Title: Mouse lung proteome after epithelial Nedd4-2 deletion, with and without pirfenidone

Nedd4-2 (Nedd4l) is a HECT-type E3 ubiquitin ligase that limits the epithelial sodium channel ENaC and dampens TGFβ signalling. Here it was deleted in adult mouse lung epithelium using a doxycycline-inducible CCSP-driven Cre system, which produces progressive fibrosis resembling idiopathic pulmonary fibrosis. Knockout mice and littermate controls were induced for two months and then fed chow with or without the anti-fibrotic drug pirfenidone for one further month, with doxycycline continued. Two lobes of the right lung were homogenized, and soluble and insoluble fractions were combined for analysis.

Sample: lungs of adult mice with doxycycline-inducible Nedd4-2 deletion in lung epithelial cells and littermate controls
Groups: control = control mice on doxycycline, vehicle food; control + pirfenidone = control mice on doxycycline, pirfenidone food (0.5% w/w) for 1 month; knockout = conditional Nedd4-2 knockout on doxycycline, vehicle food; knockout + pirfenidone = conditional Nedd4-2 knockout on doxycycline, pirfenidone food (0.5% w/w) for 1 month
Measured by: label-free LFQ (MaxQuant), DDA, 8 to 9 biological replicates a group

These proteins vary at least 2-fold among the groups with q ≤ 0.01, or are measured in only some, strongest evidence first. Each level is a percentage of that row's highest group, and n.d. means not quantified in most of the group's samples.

gene_name	accession	protein_name	control	control + pirfenidone	knockout	knockout + pirfenidone
Arg1	Q61176	Arginase-1	<1	<1	100	<1
Chil3	O35744	Chitinase-like protein 3	6	11	100	11
Alox15	P39654	Polyunsaturated fatty acid lipoxygenase ALOX15	11	15	100	28
Epx	P49290	Eosinophil peroxidase	14	15	100	16
Itgax	Q9QXH4	Integrin alpha-X	18	21	100	22
Prg2	Q61878	Bone marrow proteoglycan	15	19	100	15
Scgb1a1	Q06318	Uteroglobin	83	100	27	53
Ctsd	P18242	Cathepsin D	41	42	100	44
Ctsz	Q9WUU7	Cathepsin Z	37	46	100	52
Mrc1	Q61830	Macrophage mannose receptor 1	41	46	100	45
Npc2	Q9Z0J0	NPC intracellular cholesterol transporter 2	49	45	100	46
Ear2	P97425	Eosinophil cationic protein 2	26	27	100	33
Basp1	Q91XV3	Brain acid soluble protein 1	51	38	100	64
Lgals3	P16110	Galectin-3	41	44	100	43
Ctsb	P10605	Cathepsin B	34	38	100	40
Soat1	Q61263	Sterol O-acyltransferase 1	42	36	100	48
Map7	O88735	Ensconsin	90	100	42	86
Alox5ap	P30355	Arachidonate 5-lipoxygenase-activating protein	45	58	100	43
Psap	Q61207	Prosaposin	50	55	100	50
Itgam	P05555	Integrin alpha-M	30	33	100	44
Sftpd	P50404	Pulmonary surfactant-associated protein D	33	39	100	42
Pon1	P52430	Serum paraoxonase/arylesterase 1	100	88	45	67
Ifi30	Q9ESY9	Gamma-interferon-inducible lysosomal thiol reductase	40	42	100	51
Fmo3	P97501	Flavin-containing monooxygenase 3	100	99	48	87
Atp1b1	P14094	Sodium/potassium-transporting ATPase subunit beta-1	47	49	100	59
Atp5mj	P56379	ATP synthase F(0) complex subunit j, mitochondrial	100	93	29	51
Sfn	O70456	14-3-3 protein sigma	54	47	100	61
Cirbp	P60824	Cold-inducible RNA-binding protein	100	96	47	79
Daglb	Q91WC9	Diacylglycerol lipase-beta	49	48	100	47
Cybb	Q61093	NADPH oxidase 2	43	45	100	54
Stxbp6	Q8R3T5	Syntaxin-binding protein 6	100	99	42	79
Chi3l1	Q61362	Chitinase-3-like protein 1	33	72	100	58
Rps18	P62270	Small ribosomal subunit protein uS13	54	48	100	51
Syk	P48025	Tyrosine-protein kinase SYK	53	47	100	66
Mapk9	Q9WTU6	Mitogen-activated protein kinase 9	85	100	50	79
Serpinc1	P32261	Antithrombin-III	100	78	47	74
Golm1	Q91XA2	Golgi membrane protein 1	47	48	100	60
Sar1a	P36536	Small COPII coat GTPase SAR1A	53	49	100	71
Itgb2	P11835	Integrin beta-2	49	65	100	62

Knockout lungs show the highest levels of markers of alternatively activated macrophages (Arg1, Chil3, Alox15, Mrc1) and eosinophils (Epx, Prg2, Ear2), together with lysosomal cathepsins. In pirfenidone-fed knockouts these fall to near control levels. The club cell secretory protein Scgb1a1 is lowest in untreated knockouts; because whole lung was sampled, many differences probably reflect shifts in cell composition such as immune cell influx rather than changes within individual cells.